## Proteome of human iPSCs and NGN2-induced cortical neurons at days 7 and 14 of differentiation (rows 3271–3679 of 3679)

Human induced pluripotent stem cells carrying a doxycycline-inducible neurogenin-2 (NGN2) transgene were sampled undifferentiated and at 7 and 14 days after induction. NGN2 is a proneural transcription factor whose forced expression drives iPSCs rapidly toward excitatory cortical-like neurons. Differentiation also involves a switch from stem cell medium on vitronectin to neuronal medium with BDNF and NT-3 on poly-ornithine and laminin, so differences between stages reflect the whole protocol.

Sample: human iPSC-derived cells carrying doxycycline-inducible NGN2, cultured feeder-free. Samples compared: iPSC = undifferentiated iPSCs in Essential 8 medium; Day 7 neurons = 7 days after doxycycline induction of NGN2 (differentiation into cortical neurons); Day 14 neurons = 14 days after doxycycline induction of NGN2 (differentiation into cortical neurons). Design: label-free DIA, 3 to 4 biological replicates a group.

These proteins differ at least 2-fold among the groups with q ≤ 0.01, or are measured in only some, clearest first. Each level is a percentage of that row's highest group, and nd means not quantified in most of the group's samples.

gene	description	iPSC	Day 7 neurons	Day 14 neurons
PGLS	6-phosphogluconolactonase	49	100	78
MTM1	Myotubularin	100	39	41
GON4L	GON-4-like protein	100	43	50
GRB10	Growth factor receptor-bound protein 10	100	46	70
DERPC	Decreased expression in renal and prostate cancer protein	100	35	nd
SMU1	WD40 repeat-containing protein SMU1	100	59	49
EXOC6	Exocyst complex component 6	50	81	100
SMPD3	Sphingomyelin phosphodiesterase 3	nd	46	100
ABCC10	ATP-binding cassette sub-family C member 10	38	80	100
RPS15	Small ribosomal subunit protein uS19	100	46	46
MRM3	rRNA methyltransferase 3, mitochondrial	100	46	45
PPP4R3B	Serine/threonine-protein phosphatase 4 regulatory subunit 3B	100	42	48
AGO3	Protein argonaute-3	48	100	96
EMD	Emerin	100	56	49
RAB33B	Ras-related protein Rab-33B	36	96	100
MAX	Protein max	100	48	45
CCND2	G1/S-specific cyclin-D2	100	36	67
TES	Testin	43	92	100
SNX16	Sorting nexin-16	34	100	84
KANSL3	KAT8 regulatory NSL complex subunit 3	100	50	59
EEF1AKMT4	EEF1A lysine methyltransferase 4	100	27	35
CDC42EP3	Cdc42 effector protein 3	100	100	41
PRUNE2	Protein prune homolog 2	31	63	100
COX6A1	Cytochrome c oxidase subunit 6A1, mitochondrial	45	85	100
KIF27	Kinesin-like protein KIF27	100	nd	40
PPP1R11	E3 ubiquitin-protein ligase PPP1R11	46	100	66
PI4KB	Phosphatidylinositol 4-kinase beta	50	100	93
OGFOD3	2-oxoglutarate and iron-dependent oxygenase domain-containing protein 3	100	48	70
CRADD	Death domain-containing protein CRADD	43	100	93
PEX6	Peroxisomal ATPase PEX6	48	94	100
TTN	Titin	100	35	61
ACYP1	Acylphosphatase-1	37	100	nd
ZCCHC4	rRNA N(6)-adenosine-methyltransferase ZCCHC4	100	44	61
SCARB1	Scavenger receptor class B member 1	100	40	63
ZBTB2	Zinc finger and BTB domain-containing protein 2	100	43	35
CAST	Calpastatin	100	74	48
ELOVL5	Very long chain fatty acid elongase 5	100	42	50
POLR3C	DNA-directed RNA polymerase III subunit RPC3	100	56	49
FBXL12	F-box/LRR-repeat protein 12	100	41	45
TPM3	Tropomyosin alpha-3 chain	100	61	47
TMEM192	Transmembrane protein 192	46	84	100
NDUFA11	NADH dehydrogenase [ubiquinone] 1 alpha subcomplex subunit 11	48	92	100
ZNF480	Zinc finger protein 480	100	38	42
SEC22A	Vesicle-trafficking protein SEC22a	30	100	74
TADA3	Transcriptional adapter 3	100	54	48
ADAT2	tRNA-specific adenosine deaminase 2	100	33	35
SUFU	Suppressor of fused homolog	100	39	62
ING3	Inhibitor of growth protein 3	100	44	42
PDLIM4	PDZ and LIM domain protein 4	52	100	48
MEAF6	Chromatin modification-related protein MEAF6	100	59	49
PITHD1	PITH domain-containing protein 1	49	73	100
CAMLG	Guided entry of tail-anchored proteins factor CAMLG	46	100	93
HOMEZ	Homeobox and leucine zipper protein Homez	37	100	75
HNRNPA1	Heterogeneous nuclear ribonucleoprotein A1	100	61	49
CNBP	CCHC-type zinc finger nucleic acid binding protein	100	48	48
ULK3	Serine/threonine-protein kinase ULK3	49	77	100
TMEM186	Transmembrane protein 186	29	45	100
FCHO2	F-BAR domain only protein 2	100	52	48
ILF3	Interleukin enhancer-binding factor 3	100	69	48
FOXK1	Forkhead box protein K1	48	71	100
CDK13	Cyclin-dependent kinase 13	100	58	49
ZSCAN18	Zinc finger and SCAN domain-containing protein 18	41	97	100
ZNF664	Zinc finger protein 664	45	88	100
BBX	HMG box transcription factor BBX	100	52	44
RPP21	Ribonuclease P protein subunit p21	46	96	100
CD46	Membrane cofactor protein	100	57	50
GOSR1	Golgi SNAP receptor complex member 1	100	48	52
GNB5	Guanine nucleotide-binding protein subunit beta-5	nd	48	100
CTSZ	Cathepsin Z	49	100	90
ATP6V1F	V-type proton ATPase subunit F	40	100	79
AJUBA	LIM domain-containing protein ajuba	100	nd	32
NECTIN1	Nectin-1	100	47	83
GABARAPL1	Gamma-aminobutyric acid receptor-associated protein-like 1	42	100	64
PLEKHF2	Pleckstrin homology domain-containing family F member 2	100	40	57
FAU	Ubiquitin-like FUBI-ribosomal protein eS30 fusion protein	100	36	42
CUTA	Protein CutA	45	100	68
HLA-C	HLA class I histocompatibility antigen, C alpha chain	100	nd	37
RPS24	Small ribosomal subunit protein eS24	100	47	51
DYNLL1	Dynein light chain 1, cytoplasmic	45	100	81
RETREG3	Reticulophagy regulator 3	46	100	75
ZNF646	Zinc finger protein 646	100	42	36
AGGF1	Angiogenic factor with G patch and FHA domains 1	100	nd	39
RPL37A	Large ribosomal subunit protein eL43	100	45	48
ZBTB21	Zinc finger and BTB domain-containing protein 21	100	63	44
PKNOX1	Homeobox protein PKNOX1	100	30	29
THNSL1	Threonine synthase-like 1	49	100	99
TTC9	Tetratricopeptide repeat protein 9A	46	48	100
STAMBPL1	AMSH-like protease	42	51	100
TENM2	Teneurin-2	nd	48	100
ACD	Adrenocortical dysplasia protein homolog	100	43	56
FBXO42	F-box only protein 42	46	74	100
UBIAD1	UbiA prenyltransferase domain-containing protein 1	100	48	43
LIN9	Protein lin-9 homolog	100	38	68
DPY30	Protein dpy-30 homolog	59	100	33
CCDC134	Coiled-coil domain-containing protein 134	100	50	65
NRBF2	Nuclear receptor-binding factor 2	100	48	48
MACROD2	ADP-ribose glycohydrolase MACROD2	nd	49	100
BAG4	BAG family molecular chaperone regulator 4	100	44	nd
HCN3	Potassium/sodium hyperpolarization-activated cyclic nucleotide-gated channel 3	nd	43	100
STBD1	Starch-binding domain-containing protein 1	55	100	46
WBP2	WW domain-binding protein 2	49	100	72
FN3KRP	Ketosamine-3-kinase	46	86	100
RTN2	Reticulon-2	39	100	82
C3orf33	Protein C3orf33	47	48	100
SPON2	Spondin-2	nd	37	100
MT-ND5	NADH-ubiquinone oxidoreductase chain 5	48	100	94
ACVR1B	Activin receptor type-1B	43	81	100
FCSK	L-fucose kinase	48	100	79
LMTK2	Serine/threonine-protein kinase LMTK2	100	38	45
UBE2G2	Ubiquitin-conjugating enzyme E2 G2	100	74	43
MYO1E	Unconventional myosin-Ie	100	nd	39
RWDD1	RWD domain-containing protein 1	100	77	46
MT-CO1	Cytochrome c oxidase subunit 1	45	89	100
RSAD1	Radical S-adenosyl methionine domain-containing protein 1, mitochondrial	100	37	53
SSH2	Protein phosphatase Slingshot homolog 2	49	100	85
PHOX2B	Paired mesoderm homeobox protein 2B	nd	100	50
TIMM17A	Mitochondrial import inner membrane translocase subunit Tim17-A	100	30	36
IFT122	Intraflagellar transport protein 122 homolog	45	67	100
KAT6B	Histone acetyltransferase KAT6B	41	69	100
NT5C3B	7-methylguanosine phosphate-specific 5'-nucleotidase	46	100	72
SEMA4F	Semaphorin-4F	nd	40	100
RABEP2	Rab GTPase-binding effector protein 2	50	100	87
RIC8B	Chaperone Ric-8B	100	49	56
IMPACT	Protein IMPACT	100	47	66
ZFX	Zinc finger X-chromosomal protein	49	86	100
RPRD2	Regulation of nuclear pre-mRNA domain-containing protein 2	100	56	50
GNG5	Guanine nucleotide-binding protein G(I)/G(S)/G(O) subunit gamma-5	100	54	42
PDZD4	PDZ domain-containing protein 4	100	46	46
WDR76	WD repeat-containing protein 76	100	nd	39
SLC25A35	Solute carrier family 25 member 35	42	100	86
TOPORS	E3 ubiquitin-protein ligase Topors	100	nd	46
DENND1B	DENN domain-containing protein 1B	nd	100	46
DZIP3	E3 ubiquitin-protein ligase DZIP3	100	44	52
IBTK	Inhibitor of Bruton tyrosine kinase	100	47	39
ATP5MK	ATP synthase F(0) complex subunit k, mitochondrial	43	78	100
RAB9B	Ras-related protein Rab-9B	nd	45	100
CHLSN	Protein cholesin	100	50	63
C1orf52	UPF0690 protein C1orf52	100	40	nd
POLR3K	DNA-directed RNA polymerase III subunit RPC10	100	38	43
POLR2L	DNA-directed RNA polymerases I, II, and III subunit RPABC5	100	44	52
FCF1	rRNA-processing protein FCF1 homolog	100	48	53
GABBR2	Gamma-aminobutyric acid type B receptor subunit 2	nd	46	100
NSL1	Kinetochore-associated protein NSL1 homolog	100	35	68
PRKAB2	5'-AMP-activated protein kinase subunit beta-2	39	67	100
PIAS4	E3 SUMO-protein ligase PIAS4	100	44	56
NGRN	Neugrin	100	nd	40
BRF1	Transcription factor IIIB 90 kDa subunit	49	87	100
BLOC1S2	Biogenesis of lysosome-related organelles complex 1 subunit 2	50	100	94
VASH2	Tubulinyl-Tyr carboxypeptidase 2	100	43	44
ELP5	Elongator complex protein 5	100	42	55
OSTF1	Osteoclast-stimulating factor 1	43	100	67
RPS6KA2	Ribosomal protein S6 kinase alpha-2	100	47	71
FDX2	Ferredoxin-2, mitochondrial	47	100	61
PDE4D	3',5'-cyclic-AMP phosphodiesterase 4D	nd	43	100
ERVK3-1	Endogenous retrovirus group K3 member 1	100	41	56
SEMA4D	Semaphorin-4D	45	63	100
SLC2A6	Solute carrier family 2, facilitated glucose transporter member 6	46	78	100
TRIM44	Tripartite motif-containing protein 44	100	nd	35
SMYD2	N-lysine methyltransferase SMYD2	49	96	100
EBF2	Transcription factor COE2	nd	100	58
SLX4	Structure-specific endonuclease subunit SLX4	100	40	55
EGFL7	Epidermal growth factor-like protein 7	100	nd	41
PM20D2	Xaa-Arg dipeptidase	100	nd	43
GRID2	Glutamate receptor ionotropic, delta-2	100	nd	40
METTL17	Ribosome assembly protein METTL17, mitochondrial	100	46	55
KLHL22	Kelch-like protein 22	44	59	100
ZNF581	Zinc finger protein 581	100	38	45
LARGE1	Xylosyl- and glucuronyltransferase LARGE1	44	88	100
EEF1B2	Elongation factor 1-beta	100	55	49
USP6NL	USP6 N-terminal-like protein	100	38	40
RPP25L	Ribonuclease P protein subunit p25-like protein	100	44	41
KCTD3	BTB/POZ domain-containing protein KCTD3	100	52	31
PIGH	Phosphatidylinositol N-acetylglucosaminyltransferase subunit H	44	100	83
GPATCH11	G patch domain-containing protein 11	44	100	58
LRRC49	Leucine-rich repeat-containing protein 49	44	nd	100
TMEM59L	Transmembrane protein 59-like	39	88	100
RNF139	E3 ubiquitin-protein ligase RNF139	44	71	100
CDK5RAP2	CDK5 regulatory subunit-associated protein 2	100	46	57
BICRA	BRD4-interacting chromatin-remodeling complex-associated protein	100	49	54
STAT2	Signal transducer and activator of transcription 2	100	nd	43
CELF6	CUGBP Elav-like family member 6	nd	45	100
CPS1	Carbamoyl-phosphate synthase [ammonia], mitochondrial	42	88	100
GPATCH4	G patch domain-containing protein 4	100	35	34
SUCO	SUN domain-containing ossification factor	48	80	100
ESRRB	Steroid hormone receptor ERR2	100	63	44
WWC3	Protein WWC3	100	nd	44
LGALS8	Galectin-8	nd	49	100
GJC1	Gap junction gamma-1 protein	100	nd	34
PHLDA1	Pleckstrin homology-like domain family A member 1	36	100	56
KLF3	Krueppel-like factor 3	48	100	59
MED7	Mediator of RNA polymerase II transcription subunit 7	100	69	49
YRDC	Threonylcarbamoyl-AMP synthase	100	50	54
TMA7	Translation machinery-associated protein 7	100	28	39
SASH1	SAM and SH3 domain-containing protein 1	100	45	64
CLDND1	Claudin domain-containing protein 1	42	89	100
FMNL3	Formin-like protein 3	100	40	40
NSRP1	Nuclear speckle splicing regulatory protein 1	100	38	35
PWWP3A	PWWP domain-containing DNA repair factor 3A	45	97	100
KIF3C	Kinesin-like protein KIF3C	39	66	100
ZNF384	Zinc finger protein 384	100	50	51
ZNF195	Zinc finger protein 195	100	48	49
NARF	Nuclear prelamin A recognition factor	100	nd	41
MREG	Melanoregulin	100	nd	45
PDZD11	PDZ domain-containing protein 11	100	65	48
SLC44A5	Choline transporter-like protein 5	nd	46	100
RCOR3	REST corepressor 3	43	100	76
SF3B4	Splicing factor 3B subunit 4	100	48	54
CNRIP1	CB1 cannabinoid receptor-interacting protein 1	nd	54	100
SLC25A44	Solute carrier family 25 member 44	45	100	99
OSTM1	Osteopetrosis-associated transmembrane protein 1	39	71	100
GINS2	DNA replication complex GINS protein PSF2	100	nd	48
CFAP97	Cilia- and flagella-associated protein 97	100	nd	47
TAF8	Transcription initiation factor TFIID subunit 8	100	nd	31
ING4	Inhibitor of growth protein 4	44	100	68
ACE	Angiotensin-converting enzyme	43	nd	100
PCDHA11	Protocadherin alpha-11	44	71	100
CHMP6	Charged multivesicular body protein 6	50	73	100
GLTP	Glycolipid transfer protein	100	48	52
SCGN	Secretagogin	nd	49	100
PTOV1	Prostate tumor-overexpressed gene 1 protein	100	37	93
BRINP1	BMP/retinoic acid-inducible neural-specific protein 1	47	46	100
PRKAB1	5'-AMP-activated protein kinase subunit beta-1	47	82	100
RGS6	Regulator of G-protein signaling 6	nd	47	100
C12orf57	Protein C10	45	82	100
SPDL1	Protein Spindly	100	36	50
PHF20L1	PHD finger protein 20-like protein 1	100	31	38
DPH7	Diphthine methyltransferase	100	nd	43
MEF2D	Myocyte-specific enhancer factor 2D	67	100	47
PPP1R17	Protein phosphatase 1 regulatory subunit 17	nd	100	41
PLEKHO1	Pleckstrin homology domain-containing family O member 1	47	100	74
NDUFC1	NADH dehydrogenase [ubiquinone] 1 subunit C1, mitochondrial	43	100	100
TMSB4X	Thymosin beta-4	41	100	48
SNRPF	Small nuclear ribonucleoprotein F	100	49	59
KLHL25	Kelch-like protein 25	49	75	100
FAM83B	Protein FAM83B	36	60	100
LRP1B	Low-density lipoprotein receptor-related protein 1B	nd	46	100
SNX14	Sorting nexin-14	50	94	100
TRMT13	tRNA:m(4)X modification enzyme TRM13 homolog	100	nd	47
TMEM106B	Transmembrane protein 106B	49	93	100
FZD3	Frizzled-3	46	70	100
PPHLN1	Periphilin-1	100	52	42
FEZ2	Fasciculation and elongation protein zeta-2	100	39	67
NUBPL	Iron-sulfur cluster transfer protein NUBPL	50	69	100
PSMC3IP	Homologous-pairing protein 2 homolog	100	nd	42
RNF13	E3 ubiquitin-protein ligase RNF13	48	100	99
SETD1B	Histone-lysine N-methyltransferase SETD1B	45	71	100
LPAR2	Lysophosphatidic acid receptor 2	49	84	100
ARHGEF17	Rho guanine nucleotide exchange factor 17	nd	46	100
SNRPC	U1 small nuclear ribonucleoprotein C	100	58	50
PDP2	[Pyruvate dehydrogenase [acetyl-transferring]]-phosphatase 2, mitochondrial	100	47	56
ADCK1	AarF domain-containing protein kinase 1	41	100	90
PXMP4	Peroxisomal membrane protein 4	48	100	84
SMIM12	Small integral membrane protein 12	100	45	46
FAM167A	Protein FAM167A	nd	48	100
SNAPC3	snRNA-activating protein complex subunit 3	100	41	64
RADX	RPA-related protein RADX	40	50	100
ELP4	Elongator complex protein 4	100	57	49
ZNF691	Zinc finger protein 691	100	48	45
SPATA33	Spermatogenesis-associated protein 33	43	73	100
AMBRA1	Activating molecule in BECN1-regulated autophagy protein 1	100	47	57
JADE3	Protein Jade-3	100	41	66
CHRNA3	Neuronal acetylcholine receptor subunit alpha-3	nd	100	43
CUEDC2	CUE domain-containing protein 2	100	49	43
GZF1	GDNF-inducible zinc finger protein 1	100	35	nd
SULT1A1	Sulfotransferase 1A1	100	48	nd
KDELR2	ER lumen protein-retaining receptor 2	37	75	100
KLHL3	Kelch-like protein 3	49	50	100
UPP1	Uridine phosphorylase 1	100	54	44
TYW1	S-adenosyl-L-methionine-dependent tRNA 4-demethylwyosine synthase TYW1	100	48	68
VHL	von Hippel-Lindau disease tumor suppressor	49	100	83
MIER1	Mesoderm induction early response protein 1	100	nd	47
PRPF40B	Pre-mRNA-processing factor 40 homolog B	49	93	100
SLC36A1	Proton-coupled amino acid transporter 1	nd	34	100
WEE1	Wee1-like protein kinase	100	nd	49
CUEDC1	CUE domain-containing protein 1	nd	49	100
ZC3H3	Zinc finger CCCH domain-containing protein 3	100	44	49
SHKBP1	SH3KBP1-binding protein 1	100	42	42
HMGB3	High mobility group protein B3	100	56	48
ASNSD1	Asparagine synthetase domain-containing protein 1	48	nd	100
LTO1	Protein LTO1 homolog	100	nd	41
IDUA	Alpha-L-iduronidase	nd	46	100
ASAP2	Arf-GAP with SH3 domain, ANK repeat and PH domain-containing protein 2	49	80	100
TENT4B	Terminal nucleotidyltransferase 4B	100	68	44
VWA1	von Willebrand factor A domain-containing protein 1	100	nd	48
ATF2	Cyclic AMP-dependent transcription factor ATF-2	100	37	48
CREG1	Protein CREG1	100	48	46
FBXO9	F-box only protein 9	49	100	81
MARCKSL1	MARCKS-related protein	46	100	85
BRD9	Bromodomain-containing protein 9	100	49	66
TREX1	Three-prime repair exonuclease 1	nd	100	46
AZI2	5-azacytidine-induced protein 2	47	79	100
NPTX1	Neuronal pentraxin-1	nd	63	100
RNASEH1	Ribonuclease H1	100	49	54
CDKN2A	Cyclin-dependent kinase inhibitor 2A	100	60	47
DENND6A	Protein DENND6A	100	48	69
APOBEC3F	DNA dC->dU-editing enzyme APOBEC-3F	100	49	92
SYNE1	Nesprin-1	48	58	100
TLCD1	TLC domain-containing protein 1	100	42	48
CIR1	Corepressor interacting with RBPJ 1	100	nd	47
PAAT	ATPase PAAT	100	nd	49
FBXW9	F-box/WD repeat-containing protein 9	46	80	100
TANK	TRAF family member-associated NF-kappa-B activator	49	100	nd
MYT1	Myelin transcription factor 1	nd	100	50
ASDURF	ASNSD1 upstream open reading frame protein	100	56	48
RNF169	E3 ubiquitin-protein ligase RNF169	100	nd	47
FIGN	Fidgetin	46	100	78
E2F4	Transcription factor E2F4	100	41	40
SLC7A6OS	Probable RNA polymerase II nuclear localization protein SLC7A6OS	100	44	nd
TTC39C	Tetratricopeptide repeat protein 39C	100	nd	42
HAUS7	HAUS augmin-like complex subunit 7	100	nd	44
EBF1	Transcription factor COE1	nd	100	64
CNR1	Cannabinoid receptor 1	nd	50	100
SP4	Transcription factor Sp4	100	69	44
SENP7	Sentrin-specific protease 7	50	100	80
CCDC28B	Coiled-coil domain-containing protein 28B	49	100	91
SLC38A7	Sodium-coupled neutral amino acid transporter 7	45	75	100
RHOBTB3	Rho-related BTB domain-containing protein 3	100	42	58
ICE2	Little elongation complex subunit 2	100	nd	43
SLC9A8	Sodium/hydrogen exchanger 8	100	nd	48
HYAL2	Hyaluronidase-2	100	42	76
BTBD17	BTB/POZ domain-containing protein 17	nd	59	100
CAV1	Caveolin-1	100	45	61
MSL1	Male-specific lethal 1 homolog	100	57	47
ATP11B	Phospholipid-transporting ATPase IF	48	100	92
TANC1	Protein TANC1	100	80	48
MDP1	Magnesium-dependent phosphatase 1	46	100	71
BDP1	Transcription factor TFIIIB component B'' homolog	100	47	76
KIAA1958	Uncharacterized protein KIAA1958	100	49	51
TENT2	Poly(A) RNA polymerase GLD2	100	50	71
PRKCE	Protein kinase C epsilon type	nd	64	100
TMBIM6	Bax inhibitor 1	100	50	64
PCGF3	Polycomb group RING finger protein 3	47	100	78
FRMD5	FERM domain-containing protein 5	48	88	100
SNAP25	Synaptosomal-associated protein 25	nd	64	100
THBS2	Thrombospondin-2	50	65	100
REEP1	Receptor expression-enhancing protein 1	nd	67	100
AGPAT2	1-acyl-sn-glycerol-3-phosphate acyltransferase beta	49	100	87
PGGHG	Protein-glucosylgalactosylhydroxylysine glucosidase	100	50	nd
SNAP91	Clathrin coat assembly protein AP180	nd	67	100
TBC1D9	TBC1 domain family member 9	nd	57	100
SULT4A1	Sulfotransferase 4A1	nd	66	100
P2RX3	P2X purinoceptor 3	nd	100	72
PCOLCE2	Procollagen C-endopeptidase enhancer 2	nd	64	100
GNG3	Guanine nucleotide-binding protein G(I)/G(S)/G(O) subunit gamma-3	nd	100	73
SV2B	Synaptic vesicle glycoprotein 2B	nd	73	100
ADGRG1	Adhesion G-protein coupled receptor G1	nd	74	100
PRPH	Peripherin	nd	71	100
ONECUT3	One cut domain family member 3	nd	100	78
PRRT2	Proline-rich transmembrane protein 2	nd	66	100
IL18R1	Interleukin-18 receptor 1	74	nd	100
ACYP2	Acylphosphatase-2	nd	74	100
CADM3	Cell adhesion molecule 3	nd	77	100
SUSD2	Sushi domain-containing protein 2	nd	100	80
FMNL1	Formin-like protein 1	nd	100	77
ELAVL3	ELAV-like protein 3	nd	100	81
PCSK1N	ProSAAS	nd	69	100
PPFIA3	Liprin-alpha-3	nd	77	100
PPP2R5B	Serine/threonine-protein phosphatase 2A 56 kDa regulatory subunit beta isoform	nd	78	100
PTAR1	Protein prenyltransferase alpha subunit repeat-containing protein 1	74	nd	100
GNAZ	Guanine nucleotide-binding protein G(z) subunit alpha	nd	79	100
SEZ6L	Seizure 6-like protein	nd	100	80
PLA2G6	85/88 kDa calcium-independent phospholipase A2	nd	100	83
TPPP	Tubulin polymerization-promoting protein	nd	77	100
TPPP3	Tubulin polymerization-promoting protein family member 3	nd	80	100
CELF4	CUGBP Elav-like family member 4	nd	100	78
BHMT	Betaine--homocysteine S-methyltransferase 1	nd	100	82
DACH1	Dachshund homolog 1	nd	100	84
ALDH1L2	Mitochondrial 10-formyltetrahydrofolate dehydrogenase	nd	85	100
XKR7	XK-related protein 7	nd	86	100
CACNB1	Voltage-dependent L-type calcium channel subunit beta-1	nd	83	100
NDRG4	Protein NDRG4	nd	83	100
DACT3	Dapper homolog 3	nd	100	88
FGF13	Fibroblast growth factor 13	nd	92	100
CELF3	CUGBP Elav-like family member 3	nd	100	90
PHYHIPL	Phytanoyl-CoA hydroxylase-interacting protein-like	nd	91	100
MT-CYB	Cytochrome b	nd	88	100
RUNDC3A	RUN domain-containing protein 3A	nd	94	100
MDGA1	MAM domain-containing glycosylphosphatidylinositol anchor protein 1	nd	92	100
STS	Steryl-sulfatase	nd	93	100
CELF5	CUGBP Elav-like family member 5	nd	95	100
RIMS3	Regulating synaptic membrane exocytosis protein 3	nd	100	94
SLC4A8	Electroneutral sodium bicarbonate exchanger 1	nd	94	100
ELAPOR2	Endosome/lysosome-associated apoptosis and autophagy regulator family member 2	nd	96	100
AMER2	APC membrane recruitment protein 2	nd	100	95
MTCL3	Microtubule cross-linking factor 3	nd	100	97
SYK	Tyrosine-protein kinase SYK	nd	100	98
TMEM163	Transmembrane protein 163	nd	100	98
MAP6	Microtubule-associated protein 6	nd	99	100
SHCBP1	SHC SH2 domain-binding protein 1	100	nd	nd
POU3F3	POU domain, class 3, transcription factor 3	nd	nd	100
ZFP36L1	mRNA decay activator protein ZFP36L1	100	nd	nd
RBM47	RNA-binding protein 47	100	nd	nd
ESRP1	Epithelial splicing regulatory protein 1	100	nd	nd
CDC20	Cell division cycle protein 20 homolog	100	nd	nd
NTRK2	BDNF/NT-3 growth factors receptor	nd	nd	100
ATRIP	ATR-interacting protein	100	nd	nd
CCDC137	Coiled-coil domain-containing protein 137	100	nd	nd
TMEFF2	Tomoregulin-2	nd	nd	100
OPCML	Opioid-binding protein/cell adhesion molecule	nd	nd	100
OTC	Ornithine transcarbamylase, mitochondrial	nd	nd	100
PLEKHF1	Pleckstrin homology domain-containing family F member 1	100	nd	nd
CGN	Cingulin	100	nd	nd
TACC3	Transforming acidic coiled-coil-containing protein 3	100	nd	nd
LY6H	Lymphocyte antigen 6H	nd	nd	100
PROCR	Endothelial protein C receptor	100	nd	nd
PLSCR1	Phospholipid scramblase 1	100	nd	nd
DTL	Denticleless protein homolog	100	nd	nd
LRAT	Lecithin retinol acyltransferase	100	nd	nd
POLR3G	DNA-directed RNA polymerase III subunit RPC7	100	nd	nd